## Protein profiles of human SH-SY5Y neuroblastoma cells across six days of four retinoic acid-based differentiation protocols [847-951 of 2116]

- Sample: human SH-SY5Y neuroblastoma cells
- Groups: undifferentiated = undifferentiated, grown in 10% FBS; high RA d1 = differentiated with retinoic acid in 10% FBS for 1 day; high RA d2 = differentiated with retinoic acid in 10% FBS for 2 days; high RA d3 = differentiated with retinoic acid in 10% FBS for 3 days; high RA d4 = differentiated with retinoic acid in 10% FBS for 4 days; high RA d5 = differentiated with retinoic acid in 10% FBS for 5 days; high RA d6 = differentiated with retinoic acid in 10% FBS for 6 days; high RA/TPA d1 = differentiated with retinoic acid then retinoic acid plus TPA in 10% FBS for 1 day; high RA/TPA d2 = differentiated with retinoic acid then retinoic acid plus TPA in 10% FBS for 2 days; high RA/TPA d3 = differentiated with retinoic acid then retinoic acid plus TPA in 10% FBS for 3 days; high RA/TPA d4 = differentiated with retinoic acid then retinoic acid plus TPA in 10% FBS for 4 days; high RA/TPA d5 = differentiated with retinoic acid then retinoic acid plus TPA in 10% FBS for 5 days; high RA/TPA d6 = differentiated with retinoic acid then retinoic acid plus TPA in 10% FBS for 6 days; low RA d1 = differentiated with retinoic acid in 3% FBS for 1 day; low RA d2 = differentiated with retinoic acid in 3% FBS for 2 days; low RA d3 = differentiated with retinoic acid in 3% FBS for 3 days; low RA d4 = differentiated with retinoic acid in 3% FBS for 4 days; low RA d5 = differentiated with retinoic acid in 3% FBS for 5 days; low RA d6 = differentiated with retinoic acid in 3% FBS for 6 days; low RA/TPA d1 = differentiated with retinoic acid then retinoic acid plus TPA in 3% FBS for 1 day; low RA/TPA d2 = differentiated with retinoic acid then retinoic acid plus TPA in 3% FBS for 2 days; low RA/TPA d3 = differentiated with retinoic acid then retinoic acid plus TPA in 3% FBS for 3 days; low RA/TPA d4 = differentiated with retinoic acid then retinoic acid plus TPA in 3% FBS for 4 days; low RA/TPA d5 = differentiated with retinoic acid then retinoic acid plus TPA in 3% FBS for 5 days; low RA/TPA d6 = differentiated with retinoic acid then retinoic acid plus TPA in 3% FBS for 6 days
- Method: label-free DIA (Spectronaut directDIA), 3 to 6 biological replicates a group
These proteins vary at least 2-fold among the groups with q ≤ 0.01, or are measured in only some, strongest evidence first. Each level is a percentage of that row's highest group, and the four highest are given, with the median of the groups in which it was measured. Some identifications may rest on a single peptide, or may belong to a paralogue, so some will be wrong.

gene_name	description	levels
SLX9	Ribosome biogenesis protein SLX9 homolog	undifferentiated (100), high RA d1 (100), low RA d1 (51), high RA/TPA d1 (46), median of 25 (28)
UBE2E1	Ubiquitin-conjugating enzyme E2 E1	undifferentiated (100), high RA d1 (82), high RA/TPA d1 (79), low RA/TPA d1 (76), median of 25 (60)
SAR1B	Small COPII coat GTPase SAR1B	high RA/TPA d4 (100), high RA d3 (96), low RA/TPA d4 (95), high RA d5 (91), median of 25 (72)
BRIX1	Ribosome biogenesis protein BRX1 homolog	high RA d1 (100), low RA d1 (90), high RA/TPA d1 (89), undifferentiated (88), median of 25 (64)
DECR2	Peroxisomal 2,4-dienoyl-CoA reductase [(3E)-enoyl-CoA-producing]	high RA d6 (100), high RA/TPA d6 (77), high RA d5 (77), high RA/TPA d5 (75), median of 25 (52)
PNMA1	Paraneoplastic antigen Ma1	high RA d5 (100), high RA/TPA d1 (46), high RA d1 (39), low RA d1 (39), median of 25 (26)
DNAJC12	DnaJ homolog subfamily C member 12	undifferentiated (100), low RA/TPA d4 (89), low RA/TPA d1 (82), low RA/TPA d6 (59), median of 24 (45)
H3C1	Histone H3.1	low RA d1 (100), low RA/TPA d1 (98), high RA/TPA d1 (87), low RA/TPA d3 (81), median of 25 (68)
DCAKD	Dephospho-CoA kinase domain-containing protein	high RA d3 (100), low RA d1 (66), high RA d6 (66), low RA d6 (59), median of 25 (41)
PRKDC	DNA-dependent protein kinase catalytic subunit	high RA d6 (100), high RA/TPA d6 (99), high RA d5 (94), high RA d3 (93), median of 25 (56)
SCRN2	Secernin-2	high RA/TPA d3 (100), low RA/TPA d6 (94), high RA/TPA d6 (94), high RA/TPA d4 (87), median of 25 (69)
LMO1/LMO3	Rhombotin-1	high RA d1 (100), high RA/TPA d1 (63), low RA d1 (53), low RA/TPA d1 (53), median of 25 (37)
ARMC9	LisH domain-containing protein ARMC9	high RA/TPA d5 (100), low RA/TPA d2 (98), high RA/TPA d2 (93), low RA d2 (91), median of 25 (72)
LSAMP	Limbic system-associated membrane protein	high RA d6 (100), low RA d5 (92), low RA d6 (88), high RA d3 (82), median of 25 (55)
SPATA20	Spermatogenesis-associated protein 20	low RA d3 (100), high RA d6 (99), high RA/TPA d3 (90), high RA/TPA d6 (88), median of 25 (62)
PIN4	Peptidyl-prolyl cis-trans isomerase NIMA-interacting 4	undifferentiated (100), high RA/TPA d4 (85), low RA/TPA d2 (78), high RA/TPA d5 (77), median of 25 (65)
NFIB	Nuclear factor 1 B-type	high RA d6 (100), high RA d5 (99), high RA/TPA d6 (95), high RA/TPA d5 (88), median of 25 (64)
GATA2	Endothelial transcription factor GATA-2	high RA d3 (100), low RA d1 (95), high RA d1 (76), high RA d6 (75), median of 25 (60)
EMC2	ER membrane protein complex subunit 2	high RA d6 (100), high RA/TPA d6 (95), low RA d6 (90), high RA d5 (89), median of 25 (64)
LUC7L2	Putative RNA-binding protein Luc7-like 2	undifferentiated (100), high RA d3 (91), high RA d1 (89), low RA d1 (86), median of 25 (80)
ZNF682/ZNF429	Zinc finger protein 682	high RA/TPA d5 (100), high RA d6 (100), high RA/TPA d4 (98), high RA d5 (96), median of 25 (57)
PBDC1	Protein PBDC1	high RA/TPA d4 (100), undifferentiated (96), low RA/TPA d4 (94), low RA/TPA d2 (83), median of 25 (76)
BCOR	BCL-6 corepressor	high RA d4 (100), high RA d1 (98), high RA d3 (92), high RA/TPA d1 (87), median of 25 (66)
CD276	CD276 antigen	high RA d6 (100), high RA d3 (91), high RA/TPA d6 (84), low RA d5 (78), median of 25 (49)
SPECC1L	Cytospin-A	high RA d1 (100), low RA d1 (92), high RA/TPA d1 (82), low RA d2 (79), median of 25 (66)
SPPL2B	Signal peptide peptidase-like 2B	high RA d5 (100), high RA d6 (86), low RA d6 (84), high RA d1 (84), median of 25 (46)
CPT1A	Carnitine O-palmitoyltransferase 1, liver isoform	high RA d6 (100), high RA d3 (88), high RA d5 (77), low RA d6 (76), median of 25 (54)
PDIA3	Protein disulfide-isomerase A3	high RA/TPA d6 (100), low RA/TPA d6 (94), high RA/TPA d5 (92), low RA/TPA d5 (89), median of 25 (68)
PXN	Paxillin	high RA/TPA d4 (100), low RA/TPA d4 (88), high RA/TPA d5 (59), high RA d2 (58), median of 25 (48)
NBL1	Neuroblastoma suppressor of tumorigenicity 1	high RA/TPA d6 (100), low RA/TPA d4 (81), high RA/TPA d5 (77), low RA d6 (76), median of 24 (48)
SURF1	Surfeit locus protein 1	high RA d6 (100), low RA d2 (80), high RA/TPA d1 (77), high RA/TPA d2 (77), median of 25 (66)
HSD17B11	Estradiol 17-beta-dehydrogenase 11	high RA/TPA d6 (100), high RA d3 (92), high RA d6 (82), low RA d6 (79), median of 25 (45)
CHRM3	Muscarinic acetylcholine receptor M3	low RA d3 (100), low RA d6 (96), low RA d5 (93), high RA d6 (70), median of 25 (44)
TXLNA	Alpha-taxilin	high RA/TPA d4 (100), high RA d1 (93), undifferentiated (89), low RA/TPA d4 (87), median of 25 (73)
POLR1B	DNA-directed RNA polymerase I subunit RPA2	high RA d1 (100), high RA d5 (93), undifferentiated (80), low RA d1 (78), median of 25 (62)
LPCAT2	Lysophosphatidylcholine acyltransferase 2	high RA d3 (100), high RA/TPA d6 (79), high RA d6 (67), low RA/TPA d6 (50), median of 25 (30)
SMAP	Small acidic protein	low RA/TPA d1 (100), undifferentiated (96), high RA/TPA d1 (96), low RA/TPA d2 (86), median of 25 (72)
PODXL2	Podocalyxin-like protein 2	high RA d6 (100), low RA/TPA d6 (80), high RA/TPA d6 (74), high RA d3 (71), median of 25 (49)
BTF3L4	Transcription factor BTF3 homolog 4	low RA/TPA d2 (100), low RA d5 (99), low RA/TPA d1 (76), low RA d4 (70), median of 25 (48)
RCC2	Protein RCC2	undifferentiated (100), low RA d1 (81), low RA/TPA d2 (77), high RA d3 (77), median of 25 (69)
LAMC1	Laminin subunit gamma-1	high RA d6 (100), high RA/TPA d6 (98), high RA/TPA d5 (90), high RA/TPA d3 (74), median of 25 (56)
GNA12	Guanine nucleotide-binding protein subunit alpha-12	low RA d6 (100), high RA d6 (97), high RA d5 (89), low RA d2 (88), median of 25 (66)
GLRX3	Glutaredoxin-3	undifferentiated (100), high RA/TPA d4 (99), high RA/TPA d1 (95), low RA/TPA d2 (93), median of 25 (78)
STXBP3	Syntaxin-binding protein 3	high RA d6 (100), high RA d5 (90), low RA d2 (90), high RA d4 (87), median of 25 (72)
AK4	Adenylate kinase 4, mitochondrial	high RA d4 (100), low RA d2 (98), low RA/TPA d3 (95), high RA d6 (94), median of 25 (74)
TMSB4X	Thymosin beta-4	low RA/TPA d3 (100), low RA d4 (80), high RA/TPA d2 (79), low RA/TPA d4 (77), median of 25 (61)
GBE1	1,4-alpha-glucan-branching enzyme	low RA/TPA d2 (100), high RA d4 (100), high RA/TPA d4 (99), low RA/TPA d4 (99), median of 25 (80)
GTPBP2	GTP-binding protein 2	low RA d6 (100), high RA d5 (86), high RA/TPA d5 (71), high RA d6 (56), median of 24 (35)
ODF2	Outer dense fiber protein 2	low RA d6 (100), high RA d6 (79), low RA d1 (69), high RA d5 (68), median of 25 (52)
DESI1	Desumoylating isopeptidase 1	high RA/TPA d1 (100), low RA d2 (99), undifferentiated (96), low RA d1 (93), median of 25 (68)
FEV	Protein FEV	high RA d1 (100), high RA/TPA d1 (98), low RA/TPA d1 (93), high RA d4 (81), median of 25 (40)
RPL26	Large ribosomal subunit protein uL24	undifferentiated (100), low RA/TPA d2 (78), high RA/TPA d1 (77), low RA/TPA d1 (76), median of 25 (62)
STOM	Stomatin	high RA d6 (100), high RA/TPA d6 (97), high RA d5 (71), high RA d3 (70), median of 25 (37)
FBXO39	F-box only protein 39	low RA/TPA d6 (100), low RA/TPA d4 (93), low RA/TPA d5 (90), high RA/TPA d5 (86), median of 25 (71)
RPL27	Large ribosomal subunit protein eL27	undifferentiated (100), low RA/TPA d2 (81), low RA/TPA d1 (77), high RA d1 (75), median of 25 (59)
ANTXR1	Anthrax toxin receptor 1	high RA d6 (100), high RA/TPA d6 (85), low RA/TPA d5 (84), high RA/TPA d5 (83), median of 25 (64)
ALDH3A2	Aldehyde dehydrogenase family 3 member A2	high RA d6 (100), high RA d3 (100), high RA/TPA d6 (93), high RA/TPA d5 (84), median of 25 (62)
DDX56	Probable ATP-dependent RNA helicase DDX56	high RA d1 (100), undifferentiated (96), low RA d1 (87), high RA/TPA d4 (85), median of 25 (64)
PIGK	GPI-anchor transamidase	high RA/TPA d6 (100), high RA d6 (92), high RA d3 (83), high RA/TPA d5 (72), median of 25 (40)
PAXX	Protein PAXX	high RA/TPA d4 (100), high RA/TPA d6 (94), low RA d6 (94), high RA/TPA d5 (93), median of 25 (54)
KCTD7	BTB/POZ domain-containing protein KCTD7	low RA/TPA d3 (100), low RA/TPA d2 (76), low RA/TPA d6 (73), low RA d4 (72), median of 16 (50)
NIBAN1	Protein Niban 1	high RA/TPA d5 (100), high RA/TPA d6 (77), high RA/TPA d4 (67), low RA/TPA d5 (54), median of 23 (35)
PPIC	Peptidyl-prolyl cis-trans isomerase C	high RA/TPA d5 (100), high RA d6 (99), high RA/TPA d3 (90), low RA d3 (88), median of 25 (71)
ACTA2	Actin, aortic smooth muscle	high RA/TPA d1 (100), high RA/TPA d2 (95), low RA/TPA d1 (85), low RA/TPA d2 (74), median of 25 (50)
CEBPZOS	Protein CEBPZOS	high RA d6 (100), high RA d5 (97), low RA d2 (88), high RA/TPA d5 (81), median of 25 (70)
HMGA1	High mobility group protein HMG-I/HMG-Y	high RA/TPA d4 (100), low RA/TPA d4 (97), high RA/TPA d6 (93), high RA/TPA d5 (86), median of 25 (47)
PRPF6	Pre-mRNA-processing factor 6	high RA/TPA d6 (100), high RA d5 (80), high RA d6 (80), high RA/TPA d5 (78), median of 25 (52)
SFXN3	Sideroflexin-3	high RA d6 (100), low RA d5 (85), high RA d5 (81), high RA d4 (78), median of 25 (69)
CHAF1A	Chromatin assembly factor 1 subunit A	high RA d1 (100), high RA d5 (84), low RA d6 (82), low RA d1 (72), median of 25 (59)
LIG1	DNA ligase 1	low RA d6 (100), high RA d1 (97), low RA d5 (94), low RA d4 (87), median of 25 (71)
NSD2	Histone-lysine N-methyltransferase NSD2	high RA d1 (100), low RA d1 (91), undifferentiated (82), low RA d6 (82), median of 25 (63)
PDAP1	28 kDa heat- and acid-stable phosphoprotein	undifferentiated (100), high RA d3 (93), high RA d2 (85), high RA d1 (85), median of 25 (78)
LRP1	Prolow-density lipoprotein receptor-related protein 1	high RA/TPA d6 (100), high RA d6 (96), low RA d2 (90), high RA d3 (89), median of 25 (71)
MMP24OS	Protein MMP24OS	low RA d5 (100), low RA/TPA d2 (75), high RA/TPA d2 (75), low RA d4 (61), median of 25 (30)
UFC1	Ubiquitin-fold modifier-conjugating enzyme 1	undifferentiated (100), low RA d1 (81), low RA/TPA d4 (78), high RA/TPA d4 (77), median of 25 (62)
ACBD5	Acyl-CoA-binding domain-containing protein 5	high RA d3 (100), high RA d2 (78), low RA d2 (74), high RA d6 (66), median of 25 (51)
KLHDC2	Kelch domain-containing protein 2	low RA/TPA d1 (100), undifferentiated (92), high RA/TPA d4 (78), low RA/TPA d4 (74), median of 24 (59)
DHX30	ATP-dependent RNA helicase DHX30	high RA d6 (100), low RA d6 (90), undifferentiated (74), high RA d5 (73), median of 25 (61)
GALNT1	Polypeptide N-acetylgalactosaminyltransferase 1	high RA d6 (100), high RA d1 (83), high RA d2 (77), high RA d5 (76), median of 25 (38)
UBXN4	UBX domain-containing protein 4	high RA d3 (100), high RA/TPA d6 (86), high RA d6 (79), low RA/TPA d2 (76), median of 25 (60)
PURA	Transcriptional activator protein Pur-alpha	low RA/TPA d6 (100), low RA/TPA d5 (96), low RA d6 (88), high RA/TPA d6 (86), median of 25 (70)
PROS1	Vitamin K-dependent protein S	high RA/TPA d6 (100), high RA/TPA d5 (62), low RA/TPA d6 (33), high RA d5 (28), median of 6 (28)
ATF2	Cyclic AMP-dependent transcription factor ATF-2	high RA/TPA d6 (100), high RA/TPA d5 (95), high RA d3 (90), low RA d1 (76), median of 25 (63)
MPHOSPH10	U3 small nucleolar ribonucleoprotein protein MPP10	high RA d1 (100), low RA d1 (98), undifferentiated (89), high RA d5 (78), median of 25 (62)
NTRK2	BDNF/NT-3 growth factors receptor	low RA d5 (100), low RA d6 (65), high RA d6 (47), low RA/TPA d3 (46), median of 13 (28)
ROR2	Tyrosine-protein kinase transmembrane receptor ROR2	high RA d3 (100), high RA d6 (92), low RA d6 (90), high RA d2 (79), median of 25 (54)
CRIP2	Cysteine-rich protein 2	low RA/TPA d6 (100), low RA/TPA d5 (91), high RA/TPA d6 (89), high RA/TPA d5 (87), median of 25 (68)
ECH1	Delta(3,5)-Delta(2,4)-dienoyl-CoA isomerase, mitochondrial	low RA d6 (100), high RA d6 (90), low RA d4 (89), high RA d4 (88), median of 25 (73)
GPATCH2	G patch domain-containing protein 2	undifferentiated (100), high RA/TPA d4 (89), low RA d2 (78), low RA d1 (73), median of 25 (51)
POLR1A	DNA-directed RNA polymerase I subunit RPA1	high RA d5 (100), low RA d6 (88), high RA d6 (87), high RA d1 (79), median of 25 (59)
JAM3	Junctional adhesion molecule C	high RA d3 (100), low RA d6 (95), high RA d6 (89), high RA d2 (87), median of 25 (69)
ASAP1	Arf-GAP with SH3 domain, ANK repeat and PH domain-containing protein 1	low RA d5 (100), low RA d6 (96), low RA d4 (92), low RA d3 (90), median of 25 (68)
PPAT	Amidophosphoribosyltransferase	undifferentiated (100), high RA/TPA d4 (72), high RA/TPA d1 (72), high RA d1 (71), median of 25 (59)
FKBP2	Peptidyl-prolyl cis-trans isomerase FKBP2	high RA/TPA d6 (100), low RA/TPA d5 (99), low RA/TPA d6 (98), high RA/TPA d5 (91), median of 25 (74)
CYP26C1	Cytochrome P450 26C1	low RA d2 (100), low RA d1 (84), high RA/TPA d2 (81), high RA d2 (78), median of 25 (58)
MARCKS	Myristoylated alanine-rich C-kinase substrate	high RA d1 (100), undifferentiated (90), low RA/TPA d1 (87), high RA/TPA d1 (87), median of 25 (68)
TOMM5	Mitochondrial import receptor subunit TOM5 homolog	low RA/TPA d1 (100), low RA d1 (94), high RA/TPA d1 (71), high RA d3 (71), median of 25 (36)
ATP5MG	ATP synthase F(0) complex subunit g, mitochondrial	low RA/TPA d1 (100), high RA/TPA d1 (70), low RA d1 (68), low RA/TPA d3 (64), median of 25 (41)
CDH2	Cadherin-2	high RA/TPA d6 (100), low RA/TPA d5 (88), high RA/TPA d5 (86), low RA/TPA d4 (83), median of 25 (56)
GOLIM4	Golgi integral membrane protein 4	high RA d6 (100), high RA d1 (87), high RA d2 (86), high RA d5 (78), median of 25 (58)
B4GAT1	Beta-1,4-glucuronyltransferase 1	high RA/TPA d6 (100), high RA d6 (98), high RA d3 (78), high RA/TPA d5 (76), median of 25 (46)
TP53BP1	TP53-binding protein 1	high RA/TPA d5 (100), high RA/TPA d6 (99), low RA/TPA d5 (91), high RA d6 (88), median of 25 (71)
ACO1	Cytoplasmic aconitate hydratase	low RA/TPA d6 (100), low RA d6 (95), low RA/TPA d5 (92), low RA/TPA d3 (91), median of 25 (71)
RRP9	U3 small nucleolar RNA-interacting protein 2	undifferentiated (100), low RA d1 (98), high RA d1 (84), low RA/TPA d1 (77), median of 25 (63)
NOL7	U3 small nucleolar RNA-associated protein NOL7	high RA d1 (100), undifferentiated (95), low RA/TPA d1 (73), high RA/TPA d1 (72), median of 25 (49)